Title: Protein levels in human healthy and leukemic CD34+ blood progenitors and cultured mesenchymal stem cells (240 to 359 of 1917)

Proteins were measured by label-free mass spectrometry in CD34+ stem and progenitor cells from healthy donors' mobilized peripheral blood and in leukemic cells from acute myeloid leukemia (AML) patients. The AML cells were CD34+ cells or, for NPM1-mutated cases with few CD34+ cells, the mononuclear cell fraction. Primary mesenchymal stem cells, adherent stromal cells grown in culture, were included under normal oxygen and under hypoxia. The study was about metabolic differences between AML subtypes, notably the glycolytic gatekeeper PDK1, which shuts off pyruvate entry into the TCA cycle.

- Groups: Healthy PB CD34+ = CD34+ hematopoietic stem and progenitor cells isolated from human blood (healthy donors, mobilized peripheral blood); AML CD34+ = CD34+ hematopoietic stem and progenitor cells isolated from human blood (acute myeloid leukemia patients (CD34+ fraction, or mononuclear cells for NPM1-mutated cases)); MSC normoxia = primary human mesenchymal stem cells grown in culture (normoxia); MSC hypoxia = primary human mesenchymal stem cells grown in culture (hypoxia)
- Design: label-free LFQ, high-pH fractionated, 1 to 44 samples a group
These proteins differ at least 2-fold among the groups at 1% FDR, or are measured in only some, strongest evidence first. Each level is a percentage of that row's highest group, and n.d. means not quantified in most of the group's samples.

Pyrroline-5-carboxylate reductase 1, mitochondrial (PYCR1): Healthy PB CD34+ = 3, AML CD34+ = 2, MSC normoxia = 100, MSC hypoxia = 48; Insulin-like growth factor-binding protein 7 (IGFBP7): Healthy PB CD34+ = 2, AML CD34+ = 3, MSC normoxia = 100, MSC hypoxia = 31; HEAT repeat-containing protein 5A (HEATR5A): Healthy PB CD34+ = 10, AML CD34+ = 8, MSC normoxia = 100, MSC hypoxia = 91; Golgi-specific brefeldin A-resistance guanine nucleotide exchange factor 1 (GBF1): Healthy PB CD34+ = 27, AML CD34+ = 22, MSC normoxia = 100, MSC hypoxia = 81; Syntaxin-binding protein 2 (STXBP2): Healthy PB CD34+ = 100, AML CD34+ = 68, MSC normoxia = 9, MSC hypoxia = 21; Cartilage-associated protein (CRTAP): Healthy PB CD34+ = 10, AML CD34+ = 12, MSC normoxia = 100, MSC hypoxia = 89; Numb-like protein (NUMBL): Healthy PB CD34+ = 5, AML CD34+ = 6, MSC normoxia = 100, MSC hypoxia = 52; Serine/threonine-protein kinase VRK3 (VRK3): Healthy PB CD34+ = 100, AML CD34+ = 88, MSC normoxia = 11, MSC hypoxia = 37; Myotubularin-related protein 13 (SBF2): Healthy PB CD34+ = 9, AML CD34+ = 7, MSC normoxia = 50, MSC hypoxia = 100; Centriolin (CNTRL): Healthy PB CD34+ = 69, AML CD34+ = 100, MSC normoxia = 22, MSC hypoxia = 15; Ubiquinone biosynthesis O-methyltransferase, mitochondrial (COQ3): Healthy PB CD34+ = 100, AML CD34+ = 83, MSC normoxia = 13, MSC hypoxia = 12; Serine/threonine-protein phosphatase 2A catalytic subunit beta isoform (PPP2CB): Healthy PB CD34+ = 6, AML CD34+ = 12, MSC normoxia = 85, MSC hypoxia = 100.
SWI/SNF-related matrix-associated actin-dependent regulator of chromatin subfamily D member 2 (SMARCD2): Healthy PB CD34+ = 82, AML CD34+ = 100, MSC normoxia = 20, MSC hypoxia = 22; Uveal autoantigen with coiled-coil domains and ankyrin repeats (UACA): Healthy PB CD34+ = 4, AML CD34+ = 3, MSC normoxia = 100, MSC hypoxia = 63; Translationally-controlled tumor protein (TPT1): Healthy PB CD34+ = 15, AML CD34+ = 12, MSC normoxia = 80, MSC hypoxia = 100; Tubulin beta-2A chain (TUBB2A): Healthy PB CD34+ = 4, AML CD34+ = 4, MSC normoxia = 100, MSC hypoxia = 88; Serine protease 57 (PRSS57): Healthy PB CD34+ = 16, AML CD34+ = 100, MSC normoxia = 2, MSC hypoxia = 6; BAG family molecular chaperone regulator 2 (BAG2): Healthy PB CD34+ = 7, AML CD34+ = 2, MSC normoxia = 74, MSC hypoxia = 100; Acyl-coenzyme A synthetase ACSM3, mitochondrial (ACSM3): Healthy PB CD34+ = 100, AML CD34+ = 15, MSC normoxia = 3, MSC hypoxia = 20; AMSH-like protease (STAMBPL1): Healthy PB CD34+ = 15, AML CD34+ = 9, MSC normoxia = 39, MSC hypoxia = 100; SWI/SNF-related matrix-associated actin-dependent regulator of chromatin subfamily A member 2 (SMARCA2): Healthy PB CD34+ = 83, AML CD34+ = 100, MSC normoxia = 23, MSC hypoxia = 29; Disabled homolog 2 (DAB2): Healthy PB CD34+ = 7, AML CD34+ = 6, MSC normoxia = 100, MSC hypoxia = 92; Isovaleryl-CoA dehydrogenase, mitochondrial (IVD): Healthy PB CD34+ = 72, AML CD34+ = 100, MSC normoxia = 25, MSC hypoxia = 16; 1-acyl-sn-glycerol-3-phosphate acyltransferase epsilon (AGPAT5): Healthy PB CD34+ = 55, AML CD34+ = 100, MSC normoxia = 7, MSC hypoxia = 22.
Coiled-coil domain-containing protein 50 (CCDC50): Healthy PB CD34+ = 3, AML CD34+ = 2, MSC normoxia = 100, MSC hypoxia = 48; Disks large homolog 1 (DLG1): Healthy PB CD34+ = 17, AML CD34+ = 9, MSC normoxia = 49, MSC hypoxia = 100; FYVE, RhoGEF and PH domain-containing protein 3 (FGD3): Healthy PB CD34+ = 100, AML CD34+ = 91, MSC normoxia = 14, MSC hypoxia = 10; NAD(P) transhydrogenase, mitochondrial (NNT): Healthy PB CD34+ = 79, AML CD34+ = 100, MSC normoxia = 18, MSC hypoxia = 18; SIN3-HDAC complex-associated factor (SINHCAF): Healthy PB CD34+ = 67, AML CD34+ = 100, MSC normoxia = n.d., MSC hypoxia = 8; Transforming acidic coiled-coil-containing protein 3 (TACC3): Healthy PB CD34+ = 96, AML CD34+ = 100, MSC normoxia = 9, MSC hypoxia = 38; Peptidyl-prolyl cis-trans isomerase FKBP7 (FKBP7): Healthy PB CD34+ = 7, AML CD34+ = 10, MSC normoxia = 100, MSC hypoxia = 73; Sp110 nuclear body protein (SP110): Healthy PB CD34+ = 91, AML CD34+ = 100, MSC normoxia = 10, MSC hypoxia = 12; Septin-8 (SEPTIN8): Healthy PB CD34+ = 5, AML CD34+ = 4, MSC normoxia = 73, MSC hypoxia = 100; Interferon regulatory factor 5 (IRF5): Healthy PB CD34+ = 68, AML CD34+ = 100, MSC normoxia = 5, MSC hypoxia = 9; Peptidyl-prolyl cis-trans isomerase FKBP11 (FKBP11): Healthy PB CD34+ = 13, AML CD34+ = 7, MSC normoxia = 45, MSC hypoxia = 100; Oligoribonuclease, mitochondrial (REXO2): Healthy PB CD34+ = 25, AML CD34+ = 11, MSC normoxia = 67, MSC hypoxia = 100.
L-2-hydroxyglutarate dehydrogenase, mitochondrial (L2HGDH): Healthy PB CD34+ = 75, AML CD34+ = 100, MSC normoxia = 14, MSC hypoxia = 21; Cysteine-rich protein 2 (CRIP2): Healthy PB CD34+ = <1, AML CD34+ = 2, MSC normoxia = 30, MSC hypoxia = 100; Methylmalonate-semialdehyde/malonate-semialdehyde dehydrogenase [acylating], mitochondrial (ALDH6A1): Healthy PB CD34+ = 68, AML CD34+ = 100, MSC normoxia = 13, MSC hypoxia = 17; Methylcrotonoyl-CoA carboxylase beta chain, mitochondrial (MCCC2): Healthy PB CD34+ = 74, AML CD34+ = 100, MSC normoxia = 25, MSC hypoxia = 15; Alkaline phosphatase, tissue-nonspecific isozyme (ALPL): Healthy PB CD34+ = n.d., AML CD34+ = n.d., MSC normoxia = 100, MSC hypoxia = 6; Na(+)/H(+) exchange regulatory cofactor NHE-RF1 (NHERF1): Healthy PB CD34+ = 79, AML CD34+ = 100, MSC normoxia = 18, MSC hypoxia = 14; Dual specificity mitogen-activated protein kinase kinase 6 (MAP2K6): Healthy PB CD34+ = 85, AML CD34+ = 100, MSC normoxia = 11, MSC hypoxia = 13; Ras association domain-containing protein 2 (RASSF2): Healthy PB CD34+ = 100, AML CD34+ = 89, MSC normoxia = 12, MSC hypoxia = 21; Phosphatidylinositol-3,5-bisphosphate 3-phosphatase MTMR2 (MTMR2): Healthy PB CD34+ = 7, AML CD34+ = 9, MSC normoxia = 100, MSC hypoxia = 54; NADPH-dependent 3-demethoxyubiquinone 3-hydroxylase, mitochondrial (COQ7): Healthy PB CD34+ = 65, AML CD34+ = 100, MSC normoxia = 17, MSC hypoxia = 34; Proline-rich AKT1 substrate 1 (AKT1S1): Healthy PB CD34+ = 23, AML CD34+ = 14, MSC normoxia = 90, MSC hypoxia = 100; Medium-chain specific acyl-CoA dehydrogenase, mitochondrial (ACADM): Healthy PB CD34+ = 72, AML CD34+ = 100, MSC normoxia = 19, MSC hypoxia = 18.
Ribosome maturation protein SBDS (SBDS): Healthy PB CD34+ = 18, AML CD34+ = 17, MSC normoxia = 100, MSC hypoxia = 88; Tubulin beta-3 chain (TUBB3): Healthy PB CD34+ = 4, AML CD34+ = 3, MSC normoxia = 100, MSC hypoxia = 72; Prostaglandin reductase 1 (PTGR1): Healthy PB CD34+ = 3, AML CD34+ = 2, MSC normoxia = 71, MSC hypoxia = 100; Protein 4.1 (EPB41): Healthy PB CD34+ = 84, AML CD34+ = 100, MSC normoxia = 15, MSC hypoxia = 18; Ras-responsive element-binding protein 1 (RREB1): Healthy PB CD34+ = 60, AML CD34+ = 100, MSC normoxia = 19, MSC hypoxia = 19; Protein RCC2 (RCC2): Healthy PB CD34+ = 100, AML CD34+ = 97, MSC normoxia = 20, MSC hypoxia = 36; Tyrosine-protein kinase BTK (BTK): Healthy PB CD34+ = 63, AML CD34+ = 100, MSC normoxia = 23, MSC hypoxia = 16; Alpha-synuclein (SNCA): Healthy PB CD34+ = 84, AML CD34+ = 100, MSC normoxia = 2, MSC hypoxia = 12; Protein TANC1 (TANC1): Healthy PB CD34+ = 12, AML CD34+ = 4, MSC normoxia = 100, MSC hypoxia = 9; Pro-interleukin-16 (IL16): Healthy PB CD34+ = 100, AML CD34+ = 81, MSC normoxia = 7, MSC hypoxia = 11; Mitogen-activated protein kinase kinase kinase kinase 5 (MAP4K5): Healthy PB CD34+ = 9, AML CD34+ = 14, MSC normoxia = 100, MSC hypoxia = 67; Protein phosphatase methylesterase 1 (PPME1): Healthy PB CD34+ = 19, AML CD34+ = 24, MSC normoxia = 100, MSC hypoxia = 90.
SPATS2-like protein (SPATS2L): Healthy PB CD34+ = 11, AML CD34+ = 4, MSC normoxia = 100, MSC hypoxia = 35; Endophilin-A2 (SH3GL1): Healthy PB CD34+ = 13, AML CD34+ = 14, MSC normoxia = 100, MSC hypoxia = 67; Ataxin-2 (ATXN2): Healthy PB CD34+ = 24, AML CD34+ = 22, MSC normoxia = 100, MSC hypoxia = 92; Metallothionein-2 (MT2A): Healthy PB CD34+ = 3, AML CD34+ = 4, MSC normoxia = 98, MSC hypoxia = 100; Transcriptional repressor CTCF (CTCF): Healthy PB CD34+ = 77, AML CD34+ = 100, MSC normoxia = 19, MSC hypoxia = 25; Caspase-10 (CASP10): Healthy PB CD34+ = 100, AML CD34+ = 69, MSC normoxia = n.d., MSC hypoxia = 7; Inositol 1,4,5-triphosphate receptor associated 2 (IRAG2): Healthy PB CD34+ = 78, AML CD34+ = 100, MSC normoxia = 26, MSC hypoxia = 9; Collagen alpha-2(V) chain (COL5A2): Healthy PB CD34+ = n.d., AML CD34+ = n.d., MSC normoxia = 100, MSC hypoxia = 18; Glycosyltransferase 8 domain-containing protein 1 (GLT8D1): Healthy PB CD34+ = 4, AML CD34+ = 5, MSC normoxia = 100, MSC hypoxia = 50; Zinc finger FYVE domain-containing protein 16 (ZFYVE16): Healthy PB CD34+ = 10, AML CD34+ = 8, MSC normoxia = 54, MSC hypoxia = 100; Paired amphipathic helix protein Sin3a (SIN3A): Healthy PB CD34+ = 100, AML CD34+ = 92, MSC normoxia = 17, MSC hypoxia = 32; Fermitin family homolog 3 (FERMT3): Healthy PB CD34+ = 100, AML CD34+ = 73, MSC normoxia = 13, MSC hypoxia = 13.
Alanine--tRNA ligase, cytoplasmic (AARS1): Healthy PB CD34+ = 33, AML CD34+ = 23, MSC normoxia = 100, MSC hypoxia = 96; Kinetochore-associated protein DSN1 homolog (DSN1): Healthy PB CD34+ = 100, AML CD34+ = 95, MSC normoxia = 17, MSC hypoxia = 53; Hydroxyacyl-coenzyme A dehydrogenase, mitochondrial (HADH): Healthy PB CD34+ = 85, AML CD34+ = 100, MSC normoxia = 21, MSC hypoxia = 20; Beta-arrestin-1 (ARRB1): Healthy PB CD34+ = 87, AML CD34+ = 100, MSC normoxia = 16, MSC hypoxia = 14; Leukosialin (SPN): Healthy PB CD34+ = 57, AML CD34+ = 100, MSC normoxia = 58, MSC hypoxia = 13; Aspartate--tRNA ligase, mitochondrial (DARS2): Healthy PB CD34+ = 94, AML CD34+ = 100, MSC normoxia = 23, MSC hypoxia = 15; F-BAR domain only protein 1 (FCHO1): Healthy PB CD34+ = 100, AML CD34+ = 66, MSC normoxia = 6, MSC hypoxia = 9; Prostaglandin reductase 3 (PTGR3): Healthy PB CD34+ = 45, AML CD34+ = 100, MSC normoxia = 18, MSC hypoxia = 19; Proto-oncogene c-Rel (REL): Healthy PB CD34+ = 74, AML CD34+ = 100, MSC normoxia = 18, MSC hypoxia = 17; Ribosome-binding protein 1 (RRBP1): Healthy PB CD34+ = 11, AML CD34+ = 10, MSC normoxia = 96, MSC hypoxia = 100; Fibronectin type III domain-containing protein 3B (FNDC3B): Healthy PB CD34+ = 5, AML CD34+ = 7, MSC normoxia = 100, MSC hypoxia = 72; Tubulin beta-6 chain (TUBB6): Healthy PB CD34+ = 2, AML CD34+ = 7, MSC normoxia = 98, MSC hypoxia = 100.
R3H domain-containing protein 4 (R3HDM4): Healthy PB CD34+ = 12, AML CD34+ = 8, MSC normoxia = 100, MSC hypoxia = 35; Rho GTPase-activating protein 12 (ARHGAP12): Healthy PB CD34+ = 11, AML CD34+ = 8, MSC normoxia = 82, MSC hypoxia = 100; Reticulocalbin-2 (RCN2): Healthy PB CD34+ = 10, AML CD34+ = 23, MSC normoxia = 100, MSC hypoxia = 82; SH3 domain-binding protein 4 (SH3BP4): Healthy PB CD34+ = 6, AML CD34+ = 3, MSC normoxia = 100, MSC hypoxia = 52; 5'-3' exonuclease PLD4 (PLD4): Healthy PB CD34+ = 33, AML CD34+ = 100, MSC normoxia = 1, MSC hypoxia = 8; Serine/threonine-protein phosphatase 4 regulatory subunit 1 (PPP4R1): Healthy PB CD34+ = 59, AML CD34+ = 21, MSC normoxia = 67, MSC hypoxia = 100; ADP-ribosylation factor-like protein 3 (ARL3): Healthy PB CD34+ = 23, AML CD34+ = 16, MSC normoxia = 100, MSC hypoxia = 93; Endoplasmic reticulum metallopeptidase 1 (ERMP1): Healthy PB CD34+ = 98, AML CD34+ = 100, MSC normoxia = 7, MSC hypoxia = 16; Ribonuclease H2 subunit A (RNASEH2A): Healthy PB CD34+ = 70, AML CD34+ = 100, MSC normoxia = 20, MSC hypoxia = 37; Signal transducer and activator of transcription 1-alpha/beta (STAT1): Healthy PB CD34+ = 26, AML CD34+ = 13, MSC normoxia = 100, MSC hypoxia = 59; AF4/FMR2 family member 1 (AFF1): Healthy PB CD34+ = 87, AML CD34+ = 100, MSC normoxia = 9, MSC hypoxia = n.d.; Dedicator of cytokinesis protein 11 (DOCK11): Healthy PB CD34+ = 96, AML CD34+ = 100, MSC normoxia = 30, MSC hypoxia = 18.
Phosphatidylinositol 3,4,5-trisphosphate 5-phosphatase 1 (INPP5D): Healthy PB CD34+ = 90, AML CD34+ = 100, MSC normoxia = 10, MSC hypoxia = 10; Glucosamine 6-phosphate N-acetyltransferase (GNPNAT1): Healthy PB CD34+ = 17, AML CD34+ = 14, MSC normoxia = 75, MSC hypoxia = 100; Haloacid dehalogenase-like hydrolase domain-containing protein 3 (HDHD3): Healthy PB CD34+ = 100, AML CD34+ = 46, MSC normoxia = 5, MSC hypoxia = 5; Non-selective voltage-gated ion channel VDAC3 (VDAC3): Healthy PB CD34+ = 89, AML CD34+ = 100, MSC normoxia = 18, MSC hypoxia = 36; Cysteine--tRNA ligase, cytoplasmic (CARS1): Healthy PB CD34+ = 25, AML CD34+ = 21, MSC normoxia = 100, MSC hypoxia = 67; Glutaryl-CoA dehydrogenase, mitochondrial (GCDH): Healthy PB CD34+ = 76, AML CD34+ = 100, MSC normoxia = 16, MSC hypoxia = 24; Serine/threonine-protein phosphatase 6 regulatory ankyrin repeat subunit C (ANKRD52): Healthy PB CD34+ = n.d., AML CD34+ = 10, MSC normoxia = 100, MSC hypoxia = 92; [F-actin]-monooxygenase MICAL3 (MICAL3): Healthy PB CD34+ = 10, AML CD34+ = 9, MSC normoxia = 67, MSC hypoxia = 100; TBC1 domain family member 8B (TBC1D8B): Healthy PB CD34+ = 5, AML CD34+ = n.d., MSC normoxia = 100, MSC hypoxia = 47; Src kinase-associated phosphoprotein 2 (SKAP2): Healthy PB CD34+ = 52, AML CD34+ = 100, MSC normoxia = 4, MSC hypoxia = n.d.; FGFR1 oncogene partner 2 (FGFR1OP2): Healthy PB CD34+ = 69, AML CD34+ = 100, MSC normoxia = 25, MSC hypoxia = 23; Phosphatidylinositol 4,5-bisphosphate 3-kinase catalytic subunit delta isoform (PIK3CD): Healthy PB CD34+ = 100, AML CD34+ = 94, MSC normoxia = 14, MSC hypoxia = 17.
TPR and ankyrin repeat-containing protein 1 (TRANK1): Healthy PB CD34+ = 100, AML CD34+ = 75, MSC normoxia = 6, MSC hypoxia = 96; Monocarboxylate transporter 4 (SLC16A3): Healthy PB CD34+ = 17, AML CD34+ = 6, MSC normoxia = 36, MSC hypoxia = 100; NADH dehydrogenase [ubiquinone] 1 alpha subcomplex subunit 11 (NDUFA11): Healthy PB CD34+ = 100, AML CD34+ = 77, MSC normoxia = 34, MSC hypoxia = 13; Transcription initiation factor TFIID subunit 1 (TAF1): Healthy PB CD34+ = 72, AML CD34+ = 100, MSC normoxia = 19, MSC hypoxia = 29; Aspartate aminotransferase, cytoplasmic (GOT1): Healthy PB CD34+ = 48, AML CD34+ = 26, MSC normoxia = 100, MSC hypoxia = 78; Kinesin light chain 1 (KLC1): Healthy PB CD34+ = 19, AML CD34+ = 21, MSC normoxia = 100, MSC hypoxia = 65; Inactive tyrosine-protein kinase 7 (PTK7): Healthy PB CD34+ = 4, AML CD34+ = 7, MSC normoxia = 33, MSC hypoxia = 100; Sister chromatid cohesion protein PDS5 homolog A (PDS5A): Healthy PB CD34+ = 84, AML CD34+ = 100, MSC normoxia = 26, MSC hypoxia = 30; Adapter molecule crk (CRK): Healthy PB CD34+ = 21, AML CD34+ = 17, MSC normoxia = 89, MSC hypoxia = 100; Drebrin (DBN1): Healthy PB CD34+ = 8, AML CD34+ = 5, MSC normoxia = 96, MSC hypoxia = 100; Malonate--CoA ligase ACSF3, mitochondrial (ACSF3): Healthy PB CD34+ = 95, AML CD34+ = 100, MSC normoxia = 24, MSC hypoxia = 15; Integrin alpha-2 (ITGA2): Healthy PB CD34+ = 4, AML CD34+ = 3, MSC normoxia = 45, MSC hypoxia = 100.